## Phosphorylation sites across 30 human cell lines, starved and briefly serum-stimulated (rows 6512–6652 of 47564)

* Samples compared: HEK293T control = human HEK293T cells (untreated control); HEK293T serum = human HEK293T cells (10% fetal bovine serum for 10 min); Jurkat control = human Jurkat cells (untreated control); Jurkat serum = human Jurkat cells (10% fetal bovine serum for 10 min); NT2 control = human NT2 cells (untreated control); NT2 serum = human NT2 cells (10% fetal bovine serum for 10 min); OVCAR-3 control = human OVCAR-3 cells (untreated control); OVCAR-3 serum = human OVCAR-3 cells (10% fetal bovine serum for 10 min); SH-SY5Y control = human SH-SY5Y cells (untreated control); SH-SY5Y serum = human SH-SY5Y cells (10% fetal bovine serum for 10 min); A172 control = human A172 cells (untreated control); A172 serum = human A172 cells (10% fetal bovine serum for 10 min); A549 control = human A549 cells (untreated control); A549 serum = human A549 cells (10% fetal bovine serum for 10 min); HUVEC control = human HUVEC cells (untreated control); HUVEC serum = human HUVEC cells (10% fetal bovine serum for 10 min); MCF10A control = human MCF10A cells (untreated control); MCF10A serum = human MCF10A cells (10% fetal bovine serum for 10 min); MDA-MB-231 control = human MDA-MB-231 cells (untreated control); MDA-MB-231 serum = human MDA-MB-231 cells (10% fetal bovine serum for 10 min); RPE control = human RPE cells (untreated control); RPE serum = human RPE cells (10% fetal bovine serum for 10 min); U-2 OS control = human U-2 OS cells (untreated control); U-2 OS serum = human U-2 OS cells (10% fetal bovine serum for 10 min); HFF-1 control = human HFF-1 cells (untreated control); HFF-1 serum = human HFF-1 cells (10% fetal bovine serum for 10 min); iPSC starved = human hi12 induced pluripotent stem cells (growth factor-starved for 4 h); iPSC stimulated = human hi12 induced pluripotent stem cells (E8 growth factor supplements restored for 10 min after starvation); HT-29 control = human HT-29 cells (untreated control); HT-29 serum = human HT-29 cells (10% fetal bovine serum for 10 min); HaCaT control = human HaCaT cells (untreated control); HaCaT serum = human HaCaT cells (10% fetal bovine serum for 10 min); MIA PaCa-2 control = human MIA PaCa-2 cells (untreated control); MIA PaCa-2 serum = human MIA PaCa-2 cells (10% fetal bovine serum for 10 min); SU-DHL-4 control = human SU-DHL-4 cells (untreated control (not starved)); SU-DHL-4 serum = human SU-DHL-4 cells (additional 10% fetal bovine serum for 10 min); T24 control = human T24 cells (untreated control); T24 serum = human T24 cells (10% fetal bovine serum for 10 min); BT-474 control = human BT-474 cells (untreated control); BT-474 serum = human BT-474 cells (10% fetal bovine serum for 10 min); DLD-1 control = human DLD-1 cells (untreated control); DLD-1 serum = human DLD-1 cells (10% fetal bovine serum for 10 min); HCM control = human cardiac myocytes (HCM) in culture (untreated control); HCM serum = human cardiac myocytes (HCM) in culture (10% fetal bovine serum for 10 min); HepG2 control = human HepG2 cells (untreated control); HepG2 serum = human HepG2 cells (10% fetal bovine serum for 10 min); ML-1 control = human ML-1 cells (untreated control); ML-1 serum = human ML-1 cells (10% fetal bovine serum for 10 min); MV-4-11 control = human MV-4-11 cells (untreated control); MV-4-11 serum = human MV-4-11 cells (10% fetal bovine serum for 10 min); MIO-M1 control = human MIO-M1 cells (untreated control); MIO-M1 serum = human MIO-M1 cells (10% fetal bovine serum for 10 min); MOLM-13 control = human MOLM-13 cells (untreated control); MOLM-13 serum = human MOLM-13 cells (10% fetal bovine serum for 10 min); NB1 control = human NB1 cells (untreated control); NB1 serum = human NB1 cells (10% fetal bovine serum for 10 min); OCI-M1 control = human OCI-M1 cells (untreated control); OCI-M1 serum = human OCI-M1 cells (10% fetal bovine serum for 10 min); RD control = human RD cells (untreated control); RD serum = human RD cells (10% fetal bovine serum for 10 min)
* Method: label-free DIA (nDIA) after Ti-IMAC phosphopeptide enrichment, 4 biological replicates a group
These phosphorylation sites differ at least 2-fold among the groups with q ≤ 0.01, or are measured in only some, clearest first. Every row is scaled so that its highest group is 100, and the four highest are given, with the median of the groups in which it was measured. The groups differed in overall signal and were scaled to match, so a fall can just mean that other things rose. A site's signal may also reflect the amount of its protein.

gene	residue	protein id	description	levels
NUMB	T436	P49757	Protein numb homolog	A172 control (100), ML-1 control (46), A172 serum (46), ML-1 serum (32), median of 56 (4)
RREB1	S1140	Q92766	Ras-responsive element-binding protein 1	MOLM-13 serum (100), MOLM-13 control (89), HepG2 serum (76), HepG2 control (62), median of 40 (10)
TMEM192	Y213	Q8IY95	Transmembrane protein 192	SU-DHL-4 control (100), SU-DHL-4 serum (79), MOLM-13 serum (61), MV-4-11 serum (59), median of 34 (9)
INTS4	S600	Q96HW7	Integrator complex subunit 4	MCF10A control (100), SU-DHL-4 control (94), HUVEC control (89), HUVEC serum (88), median of 60 (41)
SACS	S1779	Q9NZJ4	Sacsin	HUVEC serum (100), HCM serum (95), HFF-1 serum (88), NB1 serum (80), median of 58 (14)
PKP3	S123	Q9Y446	Plakophilin-3	HaCaT control (100), HaCaT serum (93), HT-29 serum (38), MCF10A control (31), median of 28 (9)
PPP1R18	S125	Q6NYC8	Phostensin	HFF-1 control (100), HCM control (87), MIO-M1 control (83), SU-DHL-4 control (81), median of 60 (20)
TRIM24	S771	O15164	Transcription intermediary factor 1-alpha	iPSC stimulated (100), iPSC starved (83), MV-4-11 serum (78), SH-SY5Y serum (73), median of 46 (13)
ENO1	S419	P06733	Alpha-enolase	MIA PaCa-2 serum (100), T24 serum (99), MIA PaCa-2 control (91), OVCAR-3 control (67), median of 22 (35)
FAM114A1	S261	Q8IWE2	Protein NOXP20	HFF-1 control (100), HFF-1 serum (91), MIO-M1 serum (63), HCM control (57), median of 50 (3)
ZNF516	S116	Q92618	Zinc finger protein 516	MV-4-11 control (100), MV-4-11 serum (91), MOLM-13 control (69), SU-DHL-4 control (68), median of 50 (13)
TMEM51	S182	Q9NW97	Transmembrane protein 51	HaCaT control (100), HT-29 control (62), HT-29 serum (56), HaCaT serum (33), median of 52 (4)
NASP	T464	P49321	Nuclear autoantigenic sperm protein	NT2 serum (100), iPSC stimulated (68), NT2 control (66), iPSC starved (59), median of 60 (9)
CASKIN2	T959	Q8WXE0	Caskin-2	NB1 control (100), HFF-1 control (96), MIO-M1 control (76), ML-1 control (76), median of 48 (21)
MARVELD2	S161	Q8N4S9	MARVEL domain-containing protein 2	HaCaT serum (100), HaCaT control (99), OVCAR-3 control (46), OVCAR-3 serum (44), median of 32 (19)
FAM171A1	S358	Q5VUB5	Protein FAM171A1	HepG2 control (100), HepG2 serum (97), HUVEC serum (95), RPE control (79), median of 46 (22)
FRMD5	S396	Q7Z6J6	FERM domain-containing protein 5	MIO-M1 serum (100), MIO-M1 control (80), OVCAR-3 control (63), OVCAR-3 serum (57), median of 28 (12)
PARN	S163	O95453	Poly(A)-specific ribonuclease PARN	OCI-M1 serum (100), OCI-M1 control (94), iPSC starved (51), T24 control (49), median of 54 (14)
TET1	S871	Q8NFU7	Methylcytosine dioxygenase TET1	iPSC starved (100), iPSC stimulated (91), HEK293T control (76), HEK293T serum (70), median of 30 (6)
ERBIN	S642	Q96RT1	Erbin	HFF-1 control (100), HFF-1 serum (52), DLD-1 control (33), HUVEC serum (32), median of 50 (9)
GON4L	S1268	Q3T8J9	GON-4-like protein	NT2 serum (100), OVCAR-3 serum (92), OVCAR-3 control (87), Jurkat serum (68), median of 56 (13)
SATB1	S38	Q01826	DNA-binding protein SATB1	Jurkat control (100), MOLM-13 serum (99), Jurkat serum (99), MV-4-11 serum (93), median of 24 (3)
RICTOR	S1388	Q6R327	Rapamycin-insensitive companion of mTOR	HCM control (100), HUVEC serum (91), HUVEC control (86), A549 control (84), median of 60 (37)
PLCH1	S1535	Q4KWH8	1-phosphatidylinositol 4,5-bisphosphate phosphodiesterase eta-1	NT2 control (100), NT2 serum (67), iPSC starved (54), BT-474 control (53), median of 24 (8)
PARP4	S1434	Q9UKK3	Protein mono-ADP-ribosyltransferase PARP4	HUVEC serum (100), MCF10A serum (89), RPE serum (80), HFF-1 serum (60), median of 44 (15)
MKI67	S1207	P46013	Proliferation marker protein Ki-67	HaCaT serum (100), HaCaT control (92), OVCAR-3 control (87), OVCAR-3 serum (66), median of 56 (24)
MVB12B	S224	Q9H7P6	Multivesicular body subunit 12B	NB1 serum (100), ML-1 serum (62), HFF-1 serum (62), MIO-M1 serum (48), median of 52 (12)
PRAG1	S712	Q86YV5	Inactive tyrosine-protein kinase PRAG1	ML-1 control (100), A549 serum (86), NT2 control (81), A549 control (63), median of 58 (20)
NCOR1	S97	O75376	Nuclear receptor corepressor 1	MOLM-13 control (100), MOLM-13 serum (97), MIO-M1 serum (70), MV-4-11 serum (62), median of 48 (18)
MN1	S975	Q10571	Transcriptional activator MN1	RPE control (100), RPE serum (80), U-2 OS control (32), HFF-1 control (25), median of 24 (8)
TBKBP1	S351	A7MCY6	TANK-binding kinase 1-binding protein 1	OCI-M1 control (100), OCI-M1 serum (66), U-2 OS serum (50), U-2 OS control (25), median of 34 (8)
SRRM2	S353	Q9UQ35	Serine/arginine repetitive matrix protein 2	HEK293T control (100), Jurkat control (95), NT2 control (85), SH-SY5Y control (74), median of 60 (3)
SRRM2	S351	Q9UQ35	Serine/arginine repetitive matrix protein 2	HEK293T control (100), Jurkat control (95), NT2 control (85), SH-SY5Y control (74), median of 60 (3)
FAM83H	S514	Q6ZRV2	Protein FAM83H	MCF10A serum (100), OVCAR-3 control (97), MCF10A control (79), OVCAR-3 serum (76), median of 20 (12)
IQCJ-SCHIP1	S406	B3KU38	IQCJ-SCHIP1 readthrough transcript protein	RPE serum (100), HUVEC serum (90), HUVEC control (59), MIO-M1 serum (58), median of 44 (14)
HIVEP1	S1749	P15822	Zinc finger protein 40	A172 serum (100), Jurkat serum (46), Jurkat control (44), MV-4-11 control (39), median of 40 (14)
PRR5	S11	P85299	Proline-rich protein 5	BT-474 serum (100), HFF-1 serum (96), HEK293T serum (87), HEK293T control (87), median of 48 (27)
TJP2	S590	Q9UDY2	Tight junction protein 2	HUVEC control (100), HUVEC serum (100), T24 control (44), RPE control (43), median of 46 (12)
LAP3	S238	P28838	Cytosol aminopeptidase	SU-DHL-4 serum (100), SU-DHL-4 control (95), HUVEC control (28), HUVEC serum (26), median of 60 (4)
EPHA2	S901	P29317	Ephrin type-A receptor 2	MDA-MB-231 control (100), MDA-MB-231 serum (85), T24 serum (83), MIA PaCa-2 serum (50), median of 36 (7)
ITPKB	S43	P27987	Inositol-trisphosphate 3-kinase B	MCF10A serum (100), MCF10A control (94), NB1 control (58), NB1 serum (54), median of 54 (10)
VDAC3	T4	Q9Y277	Non-selective voltage-gated ion channel VDAC3	MV-4-11 serum (100), MOLM-13 control (97), MV-4-11 control (97), MOLM-13 serum (70), median of 52 (19)
MDM1	S631	Q8TC05	Nuclear protein MDM1	SU-DHL-4 control (100), SU-DHL-4 serum (88), NB1 serum (37), NB1 control (28), median of 60 (3)
MAP4	T571	P27816	Microtubule-associated protein 4	T24 control (100), MIO-M1 control (98), iPSC stimulated (91), MDA-MB-231 serum (88), median of 60 (37)
DUS3L	T273	Q96G46	tRNA-dihydrouridine(47) synthase [NAD(P)(+)]-like	MV-4-11 serum (100), MV-4-11 control (99), HepG2 control (74), MOLM-13 control (73), median of 60 (19)
CAVIN2	S27	O95810	Caveolae-associated protein 2	HUVEC control (100), HUVEC serum (92), MCF10A control (58), A172 serum (45), median of 30 (12)
BORCS6	S168	Q96GS4	BLOC-1-related complex subunit 6	SU-DHL-4 control (100), MCF10A control (98), SU-DHL-4 serum (95), Jurkat control (79), median of 58 (28)
ZNF644	T165	Q9H582	Zinc finger protein 644	iPSC starved (100), NB1 control (94), iPSC stimulated (92), HEK293T control (85), median of 46 (32)
ARHGAP21	S1504	Q5T5U3	Rho GTPase-activating protein 21	HaCaT control (100), HaCaT serum (85), HEK293T control (49), T24 serum (43), median of 54 (9)
ACTMAP	S14	Q5BKX5	Actin maturation protease	MV-4-11 control (100), MV-4-11 serum (100), MOLM-13 serum (83), MOLM-13 control (81), median of 60 (16)
FLI1	S241	Q01543	Friend leukemia integration 1 transcription factor	SU-DHL-4 control (100), HUVEC control (94), MV-4-11 serum (90), HUVEC serum (89), median of 34 (13)
UNC45A	S4	Q9H3U1	Protein unc-45 homolog A	OVCAR-3 control (100), OVCAR-3 serum (77), HEK293T control (60), A172 control (56), median of 46 (14)
LIMCH1	S201	Q9UPQ0	LIM and calponin homology domains-containing protein 1	NB1 serum (100), NB1 control (99), DLD-1 serum (48), DLD-1 control (41), median of 36 (9)
GPATCH2L	S31	Q9NWQ4	G patch domain-containing protein 2-like	RD serum (100), RD control (86), MDA-MB-231 serum (55), iPSC stimulated (50), median of 60 (12)
ZMYM1	S336	Q5SVZ6	Zinc finger MYM-type protein 1	NT2 serum (100), NT2 control (90), DLD-1 serum (50), DLD-1 control (47), median of 50 (10)
TAF1D	S40	Q9H5J8	TATA box-binding protein-associated factor RNA polymerase I subunit D	HepG2 serum (100), HepG2 control (98), NT2 control (82), RD control (69), median of 56 (26)
FLNA	T2599	P21333	Filamin-A	HCM control (100), HFF-1 control (86), MIO-M1 control (69), T24 control (66), median of 50 (12)
RABL6	S402	Q3YEC7	Rab-like protein 6	NB1 serum (100), NB1 control (83), MIA PaCa-2 control (66), MIA PaCa-2 serum (55), median of 54 (9)
PGRMC1	S57	O00264	Membrane-associated progesterone receptor component 1	NT2 serum (100), U-2 OS serum (61), OVCAR-3 serum (50), NT2 control (43), median of 60 (13)
MRTFA	S807	Q969V6	Myocardin-related transcription factor A	MV-4-11 serum (100), MV-4-11 control (84), MOLM-13 control (84), ML-1 serum (78), median of 58 (24)
PKP4	Y478	Q99569	Plakophilin-4	MCF10A control (100), MCF10A serum (66), HT-29 control (57), HT-29 serum (48), median of 32 (16)
AHNAK	S216	Q09666	Neuroblast differentiation-associated protein AHNAK	HFF-1 control (100), HFF-1 serum (47), HaCaT control (45), A172 control (45), median of 58 (12)
PDE4D	S171	Q08499	3',5'-cyclic-AMP phosphodiesterase 4D	ML-1 serum (100), A549 serum (98), DLD-1 serum (96), DLD-1 control (91), median of 28 (16)
KIFC3	S817	Q9BVG8	Kinesin-like protein KIFC3	A549 control (100), A549 serum (90), OVCAR-3 control (69), OVCAR-3 serum (51), median of 40 (2)
BICC1	S803	Q9H694	Protein bicaudal C homolog 1	HFF-1 control (100), A549 control (98), HCM serum (92), HCM control (75), median of 38 (11)
CAMSAP2	S810	Q08AD1	Calmodulin-regulated spectrin-associated protein 2	NB1 control (100), NB1 serum (49), A172 control (24), A172 serum (19), median of 28 (5)
MYBBP1A	S1314	Q9BQG0	Myb-binding protein 1A	iPSC starved (100), iPSC stimulated (77), HEK293T control (53), HEK293T serum (47), median of 46 (19)
NUP188	S1717	Q5SRE5	Nucleoporin NUP188	HFF-1 serum (100), RD control (91), HCM serum (86), MDA-MB-231 control (85), median of 60 (45)
ZC3HC1	T387	Q86WB0	Zinc finger C3HC-type protein 1	HEK293T serum (100), iPSC starved (99), NT2 control (83), SH-SY5Y serum (77), median of 54 (28)
TSHZ1	S364	Q6ZSZ6	Teashirt homolog 1	HFF-1 control (100), HFF-1 serum (53), RD control (33), MV-4-11 serum (32), median of 42 (5)
NOB1	S201	Q9ULX3	RNA-binding protein NOB1	Jurkat serum (100), iPSC stimulated (90), MIA PaCa-2 control (88), iPSC starved (84), median of 60 (24)
GTF2I	S146	P78347	General transcription factor II-I	SU-DHL-4 control (100), SU-DHL-4 serum (79), HEK293T control (73), HEK293T serum (60), median of 50 (14)
TMCC3	T194	Q9ULS5	Transmembrane and coiled-coil domain protein 3	OVCAR-3 control (100), OVCAR-3 serum (75), HaCaT control (39), BT-474 control (16), median of 26 (6)
RPS6KC1	S583	Q96S38	Ribosomal protein S6 kinase delta-1	NB1 serum (100), NB1 control (44), OCI-M1 serum (19), T24 serum (18), median of 28 (2)
SPHK2	S399	Q9NRA0	Sphingosine kinase 2	HT-29 control (100), HT-29 serum (72), MIO-M1 serum (72), RPE serum (48), median of 58 (10)
SYN3	S484	O14994	Synapsin-3	MCF10A control (100), MCF10A serum (59), iPSC starved (43), iPSC stimulated (35), median of 14 (24)
ZC3H7B	T224	Q9UGR2	Zinc finger CCCH domain-containing protein 7B	MCF10A serum (100), A172 serum (77), U-2 OS serum (72), iPSC stimulated (66), median of 52 (30)
NAT10	S984	Q9H0A0	RNA cytidine acetyltransferase	BT-474 serum (100), T24 control (91), DLD-1 serum (83), BT-474 control (81), median of 44 (26)
ARHGAP11A	S318	Q6P4F7	Rho GTPase-activating protein 11A	Jurkat serum (100), Jurkat control (99), MOLM-13 control (85), MOLM-13 serum (82), median of 50 (11)
U2SURP	S37	O15042	U2 snRNP-associated SURP motif-containing protein	SU-DHL-4 serum (100), Jurkat serum (81), OCI-M1 control (78), U-2 OS control (68), median of 48 (16)
SH3PXD2A	S421	Q5TCZ1	SH3 and PX domain-containing protein 2A	HFF-1 control (100), HFF-1 serum (56), MCF10A control (52), HepG2 control (39), median of 56 (14)
KLF4	S236	O43474	Krueppel-like factor 4	HFF-1 serum (100), HCM serum (32), T24 serum (19), OVCAR-3 serum (16), median of 24 (2)
SHROOM3	S816	Q8TF72	Protein Shroom3	DLD-1 serum (100), BT-474 serum (62), ML-1 serum (57), OVCAR-3 serum (51), median of 40 (8)
CEP170	S636	Q5SW79	Centrosomal protein of 170 kDa	SH-SY5Y serum (100), T24 control (86), SH-SY5Y control (74), HUVEC control (71), median of 50 (25)
KIZ	S623	Q2M2Z5	Centrosomal protein kizuna	HFF-1 control (100), MCF10A control (94), HepG2 control (87), HepG2 serum (83), median of 56 (21)
SMARCA4	S1417	P51532	SWI/SNF-related matrix-associated actin-dependent regulator of chromatin subfamily A member 4	SU-DHL-4 serum (100), SU-DHL-4 control (54), NT2 control (47), T24 serum (42), median of 56 (14)
OPTN	S206	Q96CV9	Optineurin	HCM serum (100), HFF-1 serum (55), RPE serum (39), HCM control (35), median of 42 (4)
AKAP12	S1251	Q02952	A-kinase anchor protein 12	HCM serum (100), HCM control (97), NB1 serum (26), NB1 control (25), median of 36 (7)
CNNM1	T824	Q9NRU3	Metal transporter CNNM1	ML-1 serum (100), A549 serum (87), A549 control (85), NB1 serum (68), median of 20 (24)
TYRO3	S466	Q06418	Tyrosine-protein kinase receptor TYRO3	ML-1 serum (100), MIO-M1 serum (96), ML-1 control (94), HEK293T control (89), median of 54 (8)
SRRM2	S435	Q9UQ35	Serine/arginine repetitive matrix protein 2	NT2 control (100), MIA PaCa-2 control (90), SH-SY5Y control (87), NT2 serum (79), median of 54 (32)
PPFIA3	S508	O75145	Liprin-alpha-3	NB1 control (100), RD serum (98), RD control (87), NB1 serum (78), median of 36 (12)
MAP3K12	S634	Q12852	Mitogen-activated protein kinase kinase kinase 12	NB1 control (100), A172 control (92), NB1 serum (88), A172 serum (78), median of 42 (6)
KCTD3	S664	Q9Y597	BTB/POZ domain-containing protein KCTD3	HEK293T serum (100), HEK293T control (78), NT2 control (70), HaCaT serum (65), median of 52 (27)
HYCC2	S442	Q8IXS8	Hyccin 2	BT-474 control (100), NB1 control (68), MIA PaCa-2 control (68), BT-474 serum (51), median of 32 (11)
LRBA	S979	P50851	Lipopolysaccharide-responsive and beige-like anchor protein	HT-29 serum (100), BT-474 serum (92), HUVEC control (87), BT-474 control (83), median of 50 (15)
ZFPM1	S733	Q8IX07	Zinc finger protein ZFPM1	OCI-M1 control (100), OCI-M1 serum (93), SH-SY5Y control (17), SH-SY5Y serum (17), median of 18 (4)
POM121C	S692	A8CG34	Nuclear envelope pore membrane protein POM 121C	MCF10A serum (100), MIO-M1 serum (98), BT-474 serum (95), MV-4-11 serum (88), median of 34 (32)
DCP1A	Y310	Q9NPI6	mRNA-decapping enzyme 1A	HepG2 serum (100), NB1 serum (48), HepG2 control (38), RD control (35), median of 58 (8)
ERBIN	S1079	Q96RT1	Erbin	HFF-1 serum (100), HFF-1 control (79), MIO-M1 serum (44), A172 serum (35), median of 56 (12)
ELAC2	S736	Q9BQ52	Zinc phosphodiesterase ELAC protein 2	MDA-MB-231 serum (100), MDA-MB-231 control (98), MOLM-13 control (95), MOLM-13 serum (77), median of 58 (24)
TLN1	S2127	Q9Y490	Talin-1	HCM control (100), HCM serum (86), HUVEC control (65), HUVEC serum (65), median of 36 (6)
HNRNPK	S75	P61978	Heterogeneous nuclear ribonucleoprotein K	MV-4-11 serum (100), MV-4-11 control (87), Jurkat serum (63), Jurkat control (61), median of 50 (8)
DENND2B	T415	P78524	DENN domain-containing protein 2B	A172 serum (100), RD serum (95), HCM serum (84), HCM control (75), median of 40 (8)
PLEKHA7	S871	Q6IQ23	Pleckstrin homology domain-containing family A member 7	HT-29 serum (100), HaCaT serum (87), HaCaT control (49), A549 control (45), median of 32 (21)
AHNAK2	S2179	Q8IVF2	Protein AHNAK2	A172 control (100), A172 serum (85), A549 control (37), A549 serum (35), median of 22 (10)
ZNRF1	S53	Q8ND25	E3 ubiquitin-protein ligase ZNRF1	SH-SY5Y control (100), HepG2 control (88), MDA-MB-231 control (81), HepG2 serum (76), median of 36 (35)
CBARP	S528	Q8N350	Voltage-dependent calcium channel beta subunit-associated regulatory protein	HFF-1 control (100), ML-1 control (74), NB1 control (71), NB1 serum (66), median of 60 (22)
PTPN3	S359	P26045	Tyrosine-protein phosphatase non-receptor type 3	MCF10A control (100), HaCaT control (82), HT-29 control (73), HT-29 serum (70), median of 40 (17)
RAF1	S357	P04049	RAF proto-oncogene serine/threonine-protein kinase	BT-474 serum (100), SU-DHL-4 control (92), BT-474 control (89), SU-DHL-4 serum (62), median of 48 (10)
DENND2B	S622	P78524	DENN domain-containing protein 2B	HFF-1 serum (100), HCM serum (90), RPE serum (75), MIO-M1 serum (63), median of 46 (11)
SHROOM2	S177	Q13796	Protein Shroom2	HUVEC control (100), BT-474 control (74), BT-474 serum (60), HUVEC serum (55), median of 28 (5)
DBN1	S381	Q16643	Drebrin	NB1 serum (100), NB1 control (91), A172 serum (68), A172 control (67), median of 52 (9)
ARFGAP2	S334	Q8N6H7	ADP-ribosylation factor GTPase-activating protein 2	HCM serum (100), NB1 serum (63), RPE serum (57), HFF-1 serum (52), median of 60 (8)
RHPN2	S654	Q8IUC4	Rhophilin-2	DLD-1 control (100), HepG2 serum (97), HT-29 serum (96), HT-29 control (88), median of 52 (15)
CAMKK1	S52	Q8N5S9	Calcium/calmodulin-dependent protein kinase kinase 1	MIO-M1 serum (100), HaCaT serum (43), MIA PaCa-2 serum (37), NB1 serum (35), median of 46 (9)
RHOC	S152	P08134	Rho-related GTP-binding protein RhoC	HUVEC control (100), HUVEC serum (61), HFF-1 control (28), MIO-M1 control (22), median of 40 (3)
ACIN1	S388	Q9UKV3	Apoptotic chromatin condensation inducer in the nucleus	SH-SY5Y control (100), NT2 control (84), SU-DHL-4 serum (82), HEK293T control (76), median of 50 (21)
CAMK2G	S419	Q13555	Calcium/calmodulin-dependent protein kinase type II subunit gamma	HT-29 control (100), HT-29 serum (76), HaCaT control (73), HaCaT serum (70), median of 58 (11)
SHROOM2	S897	Q13796	Protein Shroom2	BT-474 control (100), HUVEC control (69), BT-474 serum (60), DLD-1 control (40), median of 22 (9)
STON2	S358	Q8WXE9	Stonin-2	iPSC stimulated (100), iPSC starved (98), HaCaT control (75), HaCaT serum (68), median of 26 (16)
RANBP2	S1656	P49792	E3 SUMO-protein ligase RanBP2	HepG2 serum (100), DLD-1 serum (79), HCM serum (62), MCF10A serum (59), median of 50 (11)
RANBP2	S1597	P49792	E3 SUMO-protein ligase RanBP2	HepG2 serum (100), DLD-1 serum (79), HCM serum (62), MCF10A serum (59), median of 50 (11)
KNL1	S767	Q8NG31	Outer kinetochore KNL1 complex subunit KNL1	MIO-M1 serum (100), U-2 OS serum (99), OVCAR-3 serum (75), T24 serum (74), median of 30 (9)
HEG1	S1359	Q9ULI3	Protein HEG homolog 1	ML-1 serum (100), ML-1 control (85), HFF-1 serum (62), RPE serum (39), median of 28 (10)
NAV3	S1482	Q8IVL0	Neuron navigator 3	MV-4-11 serum (100), MV-4-11 control (76), MDA-MB-231 serum (24), RD serum (16), median of 16 (8)
TAF9	T159	Q16594	Transcription initiation factor TFIID subunit 9	Jurkat control (100), SH-SY5Y control (96), SU-DHL-4 control (95), SU-DHL-4 serum (89), median of 34 (46)
ZDHHC5	S415	Q9C0B5	Palmitoyltransferase ZDHHC5	HFF-1 control (100), MIO-M1 serum (85), ML-1 control (59), HCM control (55), median of 44 (13)
NHS	T332	Q6T4R5	Actin remodeling regulator NHS	HCM serum (100), HCM control (87), DLD-1 control (77), DLD-1 serum (76), median of 28 (44)
PLCL1	S95	Q15111	Inactive phospholipase C-like protein 1	HCM control (100), HCM serum (72), HUVEC control (32), HFF-1 control (29), median of 14 (2)
CCDC9	S137	Q9Y3X0	Coiled-coil domain-containing protein 9	MCF10A control (100), MCF10A serum (73), A172 serum (69), A172 control (67), median of 60 (15)
EP300	S285	Q09472	Histone acetyltransferase p300	iPSC starved (100), iPSC stimulated (97), MV-4-11 serum (70), MV-4-11 control (63), median of 32 (13)
WIZ	S1263	O95785	Protein Wiz	BT-474 serum (100), BT-474 control (93), HEK293T serum (73), iPSC stimulated (67), median of 46 (17)
ABI1	S222	Q8IZP0	Abl interactor 1	HaCaT control (100), HaCaT serum (84), ML-1 serum (83), ML-1 control (53), median of 42 (10)
TRPM7	S1287	Q96QT4	Transient receptor potential cation channel subfamily M member 7	HFF-1 control (100), HFF-1 serum (83), MIO-M1 control (67), ML-1 control (49), median of 56 (7)
PHLDB2	S212	Q86SQ0	Pleckstrin homology-like domain family B member 2	MCF10A control (100), MCF10A serum (95), HCM control (93), ML-1 serum (90), median of 46 (20)
LRCH3	S419	Q96II8	DISP complex protein LRCH3	T24 control (100), A172 control (88), MIO-M1 control (87), OCI-M1 control (82), median of 60 (36)
PHF2	S705	O75151	Lysine-specific demethylase PHF2	BT-474 control (100), ML-1 control (91), ML-1 serum (77), DLD-1 control (74), median of 58 (12)
ZNF385A	S153	Q96PM9	Zinc finger protein 385A	HaCaT serum (100), HaCaT control (94), OCI-M1 serum (60), OCI-M1 control (50), median of 58 (11)
CHD7	S2356	Q9P2D1	Chromodomain-helicase-DNA-binding protein 7	SH-SY5Y serum (100), NT2 serum (83), SH-SY5Y control (79), NT2 control (79), median of 44 (19)
SRSF5	S233	Q13243	Serine/arginine-rich splicing factor 5	SU-DHL-4 control (100), SU-DHL-4 serum (97), MIA PaCa-2 control (47), HaCaT control (44), median of 16 (16)